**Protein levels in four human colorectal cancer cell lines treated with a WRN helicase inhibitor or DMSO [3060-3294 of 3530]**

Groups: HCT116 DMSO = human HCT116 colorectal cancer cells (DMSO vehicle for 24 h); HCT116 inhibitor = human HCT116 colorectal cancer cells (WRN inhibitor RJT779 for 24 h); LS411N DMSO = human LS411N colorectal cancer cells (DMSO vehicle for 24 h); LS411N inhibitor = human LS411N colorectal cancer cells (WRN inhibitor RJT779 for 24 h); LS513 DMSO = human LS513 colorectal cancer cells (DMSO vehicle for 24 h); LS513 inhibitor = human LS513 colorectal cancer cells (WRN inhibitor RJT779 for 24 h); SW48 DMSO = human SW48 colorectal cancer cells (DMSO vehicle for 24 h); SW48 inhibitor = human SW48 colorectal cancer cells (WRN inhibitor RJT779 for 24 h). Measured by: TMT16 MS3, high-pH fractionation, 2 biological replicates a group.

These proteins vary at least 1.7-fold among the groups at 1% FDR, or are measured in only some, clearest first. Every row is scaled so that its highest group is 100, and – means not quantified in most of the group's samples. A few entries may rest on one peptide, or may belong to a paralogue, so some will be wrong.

Gene,Protein name,HCT116 DMSO,HCT116 inhibitor,LS411N DMSO,LS411N inhibitor,LS513 DMSO,LS513 inhibitor,SW48 DMSO,SW48 inhibitor
PI4KB,Phosphatidylinositol 4-kinase beta,46,53,43,55,92,100,88,86
PRORP,Mitochondrial ribonuclease P catalytic subunit,89,96,49,50,100,95,44,43
RDH11,Retinol dehydrogenase 11,50,45,100,89,60,66,90,74
PUF60,Poly(U)-binding-splicing factor PUF60,100,88,60,67,52,51,77,74
GGCT,Gamma-glutamylcyclotransferase,41,49,100,84,94,84,68,75
APLP2,Amyloid beta precursor like protein 2,52,52,100,97,55,54,47,43
MYO1B,Unconventional myosin-Ib,49,49,50,53,98,100,80,85
UGT8,2-hydroxyacylsphingosine 1-beta-galactosyltransferase,51,53,77,72,100,83,51,46
NMT1,Glycylpeptide N-tetradecanoyltransferase 1,96,100,74,63,53,52,74,83
CYB5R4,Cytochrome b5 reductase 4,59,58,46,45,100,87,44,51
C12orf29,,97,91,94,100,61,46,61,55
FBXW9,F-box/WD repeat-containing protein 9,59,65,47,47,100,100,60,54
POGLUT1,Protein O-glucosyltransferase 1,54,55,100,98,86,78,55,43
AAK1,AP2-associated protein kinase 1,56,60,53,54,96,97,94,100
SSB,Lupus La protein,55,53,78,87,64,69,98,100
GTF2E2,Transcription initiation factor IIE subunit beta,97,100,59,65,51,56,52,65
IAH1,Isoamyl acetate-hydrolyzing esterase 1 homolog,46,52,66,68,92,94,100,97
TAF8,Transcription initiation factor TFIID subunit 8,97,100,84,73,50,47,74,78
FXN,"Frataxin, mitochondrial",41,47,52,54,67,64,86,100
DCPS,m7GpppX diphosphatase,57,59,47,46,60,59,100,96
APP,Amyloid-beta precursor protein,49,48,100,92,65,63,48,47
TIMM9,Mitochondrial import inner membrane translocase subunit Tim9,42,44,77,69,70,77,95,100
GINS4,DNA replication complex GINS protein SLD5,86,93,100,91,42,42,93,90
CISD3,"CDGSH iron-sulfur domain-containing protein 3, mitochondrial",60,67,88,83,90,100,43,47
ARHGEF16,Rho guanine nucleotide exchange factor 16,51,53,93,85,99,100,80,77
FYCO1,FYVE and coiled-coil domain-containing protein 1,55,52,77,81,100,96,95,99
UFD1,Ubiquitin recognition factor in ER-associated degradation protein 1,85,100,48,50,70,75,84,85
KPNB1,Importin subunit beta-1,94,82,100,93,65,60,61,57
KPNA6,Importin subunit alpha-7,93,99,59,47,70,73,100,90
DCAF1,DDB1- and CUL4-associated factor 1,100,96,58,55,53,51,56,58
CRYZL1,Quinone oxidoreductase-like protein 1,85,87,48,58,100,100,65,62
PHF3,PHD finger protein 3,69,61,100,95,51,49,79,83
ARPC5,Actin-related protein 2/3 complex subunit 5,58,56,41,56,90,100,70,66
DARS2,"Aspartate--tRNA ligase, mitochondrial",46,43,65,84,93,96,94,100
CTSZ,Cathepsin Z,71,68,48,44,100,90,72,85
HDHD5,Haloacid dehalogenase-like hydrolase domain-containing 5,94,92,58,47,100,84,46,45
RELCH,RAB11-binding protein RELCH,55,52,100,98,58,57,74,75
AGO2,Protein argonaute-2,100,95,54,58,80,88,50,47
SIMC1,SUMO-interacting motif-containing protein 1,44,49,100,93,74,82,78,71
RASSF7,Ras association domain-containing protein 7,55,50,87,97,97,100,49,46
RRP1,Ribosomal RNA processing protein 1 homolog A,91,100,48,51,70,66,60,77
ZGPAT,Zinc finger CCCH-type with G patch domain-containing protein,94,92,49,49,52,62,100,96
SSH3,Protein phosphatase Slingshot homolog 3,45,47,50,46,99,100,52,58
ACOX1,Peroxisomal acyl-coenzyme A oxidase 1,88,100,87,86,83,71,46,61
SNX5,Sorting nexin-5,54,54,100,90,58,57,46,53
UBE2H,Ubiquitin-conjugating enzyme E2 H,97,100,66,64,54,58,51,51
NOL10,Nucleolar protein 10,100,97,66,77,53,55,65,65
ATP6V0D1,V-type proton ATPase subunit d 1,55,62,51,45,76,76,69,100
TBC1D10A,TBC1 domain family member 10A,94,100,48,53,83,83,95,98
SBDS,Ribosome maturation protein SBDS,53,56,58,50,100,97,63,61
ATXN2L,Ataxin-2-like protein,100,89,77,81,53,52,79,71
NFAT5,Nuclear factor of activated T-cells 5,100,91,54,48,84,84,50,56
MAP2K3,Dual specificity mitogen-activated protein kinase kinase 3,49,50,50,49,60,63,92,100
PTPN1,Tyrosine-protein phosphatase non-receptor type 1,100,94,53,52,59,62,60,54
OXNAD1,Oxidoreductase NAD-binding domain-containing protein 1,52,50,93,100,77,87,61,76
DHX57,Putative ATP-dependent RNA helicase DHX57,100,95,65,76,53,54,91,98
MANBA,Beta-mannosidase,44,48,70,64,79,82,95,100
EXOC6,Exocyst complex component 6,48,46,100,94,81,71,82,75
SEL1L,Protein sel-1 homolog 1,52,52,52,52,92,84,100,85
DUS2,tRNA-dihydrouridine(20) synthase [NAD(P)+]-like,75,77,49,46,70,71,91,100
LRSAM1,E3 ubiquitin-protein ligase LRSAM1,51,59,47,53,88,100,62,60
TOR1A,Torsin-1A,71,74,94,98,97,100,53,52
MSTO1,Protein misato homolog 1,80,81,45,49,92,100,72,68
RMND1,Required for meiotic nuclear division protein 1 homolog,51,51,64,68,100,99,98,95
ZNF318,Zinc finger protein 318,51,51,90,92,74,81,100,92
AARSD1,Alanyl-tRNA editing protein Aarsd1,99,100,57,53,54,54,64,60
TBC1D4,TBC1 domain family member 4,60,61,66,62,99,100,48,47
COL4A3BP,,78,72,96,100,96,94,54,48
ANKRD17,Ankyrin repeat domain-containing protein 17,86,93,100,90,51,52,63,66
FLNA,Filamin-A,66,69,57,55,69,66,98,100
HPS3,BLOC-2 complex member HPS3,55,57,98,100,62,69,53,58
DNAJB12,DnaJ homolog subfamily B member 12,46,43,100,86,75,78,65,59
POLDIP3,Polymerase delta-interacting protein 3,100,97,57,49,64,65,74,69
RIOK1,Serine/threonine-protein kinase RIO1,89,100,47,46,73,73,78,80
PRRC1,Protein PRRC1,46,50,76,73,100,95,74,77
TTC38,Tetratricopeptide repeat protein 38,51,47,55,56,93,100,97,92
BPIFA3,BPI fold-containing family A member 3,47,45,63,66,47,47,91,100
LONP1,"Lon protease homolog, mitochondrial",85,85,79,72,48,46,87,100
GPATCH8,G patch domain-containing protein 8,56,53,77,85,52,52,97,100
HPS5,BLOC-2 complex member HPS5,95,100,83,81,46,48,57,60
PFDN5,Prefoldin subunit 5,100,99,78,67,53,63,51,52
MAP4,Microtubule-associated protein 4,97,100,57,61,54,54,92,85
CNIH4,Protein cornichon homolog 4,48,45,58,58,100,94,59,48
NOP56,Nucleolar protein 56,90,90,89,100,57,54,96,98
PLEKHG3,Pleckstrin homology domain-containing family G member 3,49,44,58,66,100,91,57,44
UQCR11,Cytochrome b-c1 complex subunit 10,42,49,50,69,100,93,74,70
ZBTB40,Zinc finger and BTB domain-containing protein 40,100,78,75,78,47,44,72,87
CCDC124,Coiled-coil domain-containing protein 124,94,100,49,58,47,48,70,70
PBRM1,Protein polybromo-1,76,70,100,97,65,63,59,54
CIAO2A,Cytosolic iron-sulfur assembly component 2A,57,59,100,80,72,60,47,44
IP6K1,Inositol hexakisphosphate kinase 1,92,100,48,48,76,74,80,81
MYD88,Myeloid differentiation primary response protein MyD88,53,51,63,81,94,100,83,72
MBD1,Methyl-CpG-binding domain protein 1,67,70,48,55,79,85,100,98
GRIPAP1,GRIP1-associated protein 1,50,51,91,98,71,79,100,99
RNF2,E3 ubiquitin-protein ligase RING2,100,95,58,49,46,45,54,57
QSER1,Glutamine and serine-rich protein 1,92,96,100,93,45,43,45,45
CCT6A,T-complex protein 1 subunit zeta,99,100,65,63,54,54,59,62
PNKP,Bifunctional polynucleotide phosphatase/kinase,46,46,59,49,100,83,73,84
TAF12,Transcription initiation factor TFIID subunit 12,90,88,98,74,52,50,96,100
PCYT1A,Choline-phosphate cytidylyltransferase A,50,56,100,92,77,76,73,83
TKTL2,Transketolase-like protein 2,87,100,86,82,55,45,64,75
HAUS6,HAUS augmin-like complex subunit 6,72,74,100,99,54,61,47,49
UQCRC1,"Cytochrome b-c1 complex subunit 1, mitochondrial",61,62,53,50,100,88,68,67
C17orf75,Protein Njmu-R1,46,48,83,100,46,53,51,59
SNX7,Sorting nexin-7,60,59,100,94,53,64,44,45
UTP18,U3 small nucleolar RNA-associated protein 18 homolog,100,90,54,56,59,56,72,74
CCT3,T-complex protein 1 subunit gamma,99,100,60,61,54,54,50,58
SART1,U4/U6.U5 tri-snRNP-associated protein 1,100,96,75,76,56,59,71,72
DDX39B,Spliceosome RNA helicase DDX39B,72,70,49,49,88,81,100,86
TSC1,Hamartin,58,54,47,54,92,100,67,74
DUSP3,Dual specificity protein phosphatase 3,65,67,48,49,100,92,75,79
TUBB4B,Tubulin beta-4B chain,65,70,54,48,100,84,47,47
PTCD3,Small ribosomal subunit protein mS39,75,75,67,66,100,97,53,56
SH3PXD2B,SH3 and PX domain-containing protein 2B,100,98,61,58,80,75,53,44
HCFC1,Host cell factor 1,72,77,93,87,53,55,100,96
CAPZB,F-actin-capping protein subunit beta,66,69,58,53,100,98,57,53
SEC23A,Protein transport protein Sec23A,57,58,47,56,55,61,88,100
ARFGAP3,ADP-ribosylation factor GTPase-activating protein 3,45,58,93,95,76,84,91,100
BRPF1,Peregrin,72,66,69,82,47,52,92,100
PSME1,Proteasome activator complex subunit 1,47,61,100,95,83,75,63,53
CDC42BPA,Serine/threonine-protein kinase MRCK alpha,74,81,62,68,98,100,45,50
MICOS13,MICOS complex subunit MIC13,48,49,71,76,100,91,83,95
CEP76,Centrosomal protein of 76 kDa,49,51,100,99,95,92,56,60
TRA2B,Transformer-2 protein homolog beta,80,82,100,83,55,53,66,66
NSDHL,"Sterol-4-alpha-carboxylate 3-dehydrogenase, decarboxylating",75,73,97,100,87,99,61,54
ATP1B3,Sodium/potassium-transporting ATPase subunit beta-3,90,100,78,93,63,62,52,49
RPL36A,Large ribosomal subunit protein eL42,100,88,70,68,80,78,48,45
AKT2,RAC-beta serine/threonine-protein kinase,54,55,50,55,85,75,100,94
UXS1,UDP-glucuronic acid decarboxylase 1,48,56,61,66,69,68,96,100
VAC14,Protein VAC14 homolog,54,50,51,64,82,82,100,100
DCTD,Deoxycytidylate deaminase,52,48,67,61,100,91,66,67
RIDA,2-iminobutanoate/2-iminopropanoate deaminase,98,91,92,100,53,44,44,45
BAG2,BAG family molecular chaperone regulator 2,97,100,75,78,44,44,54,50
AATF,Protein AATF,100,95,58,66,53,54,63,66
VCL,Vinculin,57,57,76,69,100,96,66,57
WDHD1,WD repeat and HMG-box DNA-binding protein 1,96,97,87,81,44,48,100,93
EIF3L,Eukaryotic translation initiation factor 3 subunit L,100,86,61,65,58,57,56,56
TNPO2,Transportin-2,66,56,45,59,44,52,100,100
KCMF1,E3 ubiquitin-protein ligase KCMF1,95,100,61,45,68,59,61,58
VPS4B,Vacuolar protein sorting-associated protein 4B,74,76,44,48,100,97,93,88
MROH1,Maestro heat-like repeat-containing protein family member 1,46,59,56,53,100,100,48,64
UBE2Q1,Ubiquitin-conjugating enzyme E2 Q1,59,59,47,47,95,100,75,81
UTP3,Something about silencing protein 10,97,91,55,68,59,60,80,100
TXNDC5,Thioredoxin domain-containing protein 5,51,51,74,69,100,97,89,70
RAB21,Ras-related protein Rab-21,64,62,100,91,45,61,73,60
TSC22D2,TSC22 domain family protein 2,100,96,61,62,45,60,64,68
CD2AP,CD2-associated protein,65,67,100,99,91,97,57,53
INTS7,Integrator complex subunit 7,93,97,54,59,100,92,67,62
DLD,"Dihydrolipoyl dehydrogenase, mitochondrial",45,51,77,65,81,72,87,100
TKT,Transketolase,97,100,71,73,51,53,72,78
DYRK1A,Dual specificity tyrosine-phosphorylation-regulated kinase 1A,78,91,58,53,57,53,100,90
RANGRF,Ran guanine nucleotide release factor,57,45,100,73,52,54,53,53
RPL36,Large ribosomal subunit protein eL36,100,99,52,47,67,63,56,49
IARS2,"Isoleucine--tRNA ligase, mitochondrial",48,46,64,61,100,99,88,91
KDM1A,Lysine-specific histone demethylase 1A,100,100,97,85,56,46,86,88
NUDC,Nuclear migration protein nudC,100,91,88,97,53,51,54,49
MCM7,DNA replication licensing factor MCM7,100,96,88,92,48,44,80,72
GOLGA2,Golgin subfamily A member 2,51,53,76,62,100,97,53,62
ATP6V0A2,V-type proton ATPase 116 kDa subunit a 2,52,47,91,100,92,82,83,81
SMARCE1,SWI/SNF-related matrix-associated actin-dependent regulator of chromatin subfamily E member 1,95,100,77,77,77,78,48,49
CARD19,Caspase recruitment domain-containing protein 19,47,56,49,52,100,92,54,64
HPS6,BLOC-2 complex member HPS6,79,82,99,100,66,69,51,48
CCDC167,Coiled-coil domain-containing protein 167,64,62,45,51,100,97,66,48
LPP,Lipoma-preferred partner,44,49,74,62,99,100,54,54
PHKA1,"Phosphorylase b kinase regulatory subunit alpha, skeletal muscle isoform",58,53,66,63,50,50,95,100
OTUD7B,OTU domain-containing protein 7B,71,78,64,58,100,92,53,49
GTF2F1,General transcription factor IIF subunit 1,91,100,56,50,61,68,48,62
WDR41,WD repeat-containing protein 41,72,65,47,53,88,89,100,81
HAX1,HCLS1-associated protein X-1,51,46,93,85,64,65,96,100
MPST,3-mercaptopyruvate sulfurtransferase,64,65,84,72,100,98,48,49
RANBP3,Ran-binding protein 3,91,80,70,69,56,50,100,99
TCP1,T-complex protein 1 subunit alpha,100,92,62,71,58,55,62,58
ZDHHC5,Palmitoyltransferase ZDHHC5,70,69,49,65,76,84,97,100
ALG8,"Dolichyl pyrophosphate Glc1Man9GlcNAc2 alpha-1,3-glucosyltransferase",55,52,100,94,74,76,49,50
EMC2,ER membrane protein complex subunit 2,57,69,78,75,100,94,50,52
PNPLA6,Patatin-like phospholipase domain-containing protein 6,81,100,45,50,47,45,66,62
PLCG1,"1-phosphatidylinositol 4,5-bisphosphate phosphodiesterase gamma-1",84,90,74,66,46,46,100,96
PPP3CC,Serine/threonine-protein phosphatase 2B catalytic subunit gamma isoform,94,86,97,100,47,47,88,81
NKRF,NF-kappa-B-repressing factor,100,97,97,100,60,55,86,92
RP2,Protein XRP2,60,68,98,71,97,100,45,47
C18orf21,UPF0711 protein C18orf21,74,70,49,51,65,65,97,100
DYNC1I2,Cytoplasmic dynein 1 intermediate chain 2,60,56,49,54,92,100,56,58
SLC25A5,ADP/ATP translocase 2,68,71,100,73,80,79,48,45
TMED8,Protein TMED8,71,79,53,59,52,50,96,100
MYO9A,Unconventional myosin-IXa,58,66,51,51,100,98,89,92
DDX27,Probable ATP-dependent RNA helicase DDX27,67,72,56,60,69,68,100,100
VSIG10,V-set and immunoglobulin domain-containing protein 10,67,68,51,46,100,90,61,52
LNPK,Endoplasmic reticulum junction formation protein lunapark,57,49,48,56,62,62,100,79
TMUB1,Transmembrane and ubiquitin-like domain-containing protein 1,45,51,53,52,100,88,87,61
TRIP11,Thyroid receptor-interacting protein 11,53,58,76,73,69,74,97,100
TRIM32,E3 ubiquitin-protein ligase TRIM32,87,100,49,53,79,81,54,61
MCU,"Calcium uniporter protein, mitochondrial",54,53,95,86,62,57,95,100
DRG1,Developmentally-regulated GTP-binding protein 1,100,87,57,53,63,63,60,55
PSMD2,26S proteasome non-ATPase regulatory subunit 2,98,100,62,68,56,46,55,57
OXSR1,Serine/threonine-protein kinase OSR1,65,63,74,69,100,97,57,51
FIP1L1,Pre-mRNA 3'-end-processing factor FIP1,97,100,53,56,61,66,62,66
EED,Polycomb protein EED,94,84,100,99,49,48,79,77
NEDD1,Protein NEDD1,92,81,100,88,50,46,60,54
PRMT5,Protein arginine N-methyltransferase 5,88,100,49,54,90,89,62,57
BIRC6,Dual E2 ubiquitin-conjugating enzyme/E3 ubiquitin-protein ligase BIRC6,94,100,55,54,87,88,77,73
GEMIN4,Gem-associated protein 4,91,89,97,100,59,57,65,69
MRPL16,Large ribosomal subunit protein uL16m,73,89,95,67,100,92,55,52
KATNAL2,Katanin p60 ATPase-containing subunit A-like 2,54,55,58,60,97,100,52,53
ANAPC16,Anaphase-promoting complex subunit 16,100,88,69,57,45,59,80,76
CASC3,Protein CASC3,99,99,95,100,50,54,76,79
RTCB,RNA-splicing ligase RtcB homolog,52,53,63,73,91,90,97,100
EXOC2,Exocyst complex component 2,53,54,92,99,96,100,78,74
UBE3C,Ubiquitin-protein ligase E3C,55,53,61,56,72,68,100,97
MAD1L1,Mitotic spindle assembly checkpoint protein MAD1,70,72,56,55,59,66,99,100
SUMO2,Small ubiquitin-related modifier 2,100,94,66,65,53,46,61,62
ALDH9A1,4-trimethylaminobutyraldehyde dehydrogenase,52,56,86,82,97,100,72,65
USP15,Ubiquitin carboxyl-terminal hydrolase 15,100,99,86,89,69,72,58,56
MMTAG2,Multiple myeloma tumor-associated protein 2,88,87,51,49,77,69,96,100
AGPAT5,1-acyl-sn-glycerol-3-phosphate acyltransferase epsilon,72,70,48,54,90,100,75,78
CENPF,Centromere protein F,65,73,73,100,56,49,49,46
ZFC3H1,Zinc finger C3H1 domain-containing protein,63,61,58,53,93,100,53,56
HMGXB4,HMG domain-containing protein 4,50,52,89,100,59,55,71,68
PPP4R2,Serine/threonine-protein phosphatase 4 regulatory subunit 2,53,57,57,68,50,53,87,100
SHMT2,"Serine hydroxymethyltransferase, mitochondrial",95,100,58,51,65,59,92,95
ESYT2,Extended synaptotagmin-2,69,69,51,56,90,93,100,98
RPL23,Large ribosomal subunit protein uL14,100,88,56,54,54,53,51,47
PPA1,Inorganic pyrophosphatase,57,59,95,90,70,73,100,93
WDR1,WD repeat-containing protein 1,64,69,71,68,100,100,56,55
SF3B4,Splicing factor 3B subunit 4,93,100,63,60,74,79,58,60
ELOB,Elongin-B,93,100,53,56,77,72,56,68
TBP,TATA-box-binding protein,98,80,70,75,52,46,97,100
PDCD11,Protein RRP5 homolog,98,100,61,64,57,58,69,74
DAP3,Small ribosomal subunit protein mS29,88,87,64,73,98,100,59,55
TTF1,Transcription termination factor 1,91,89,61,60,98,100,47,50
PFDN1,Prefoldin subunit 1,91,100,85,60,60,46,56,54
CUL5,Cullin-5,56,52,68,71,54,55,96,100
METTL16,RNA N(6)-adenosine-methyltransferase METTL16,84,90,81,80,53,58,99,100
NCDN,Neurochondrin,60,61,63,81,52,52,86,100
CUL1,Cullin-1,85,87,61,63,55,53,98,100
PPM1A,Protein phosphatase 1A,51,52,54,58,72,74,94,100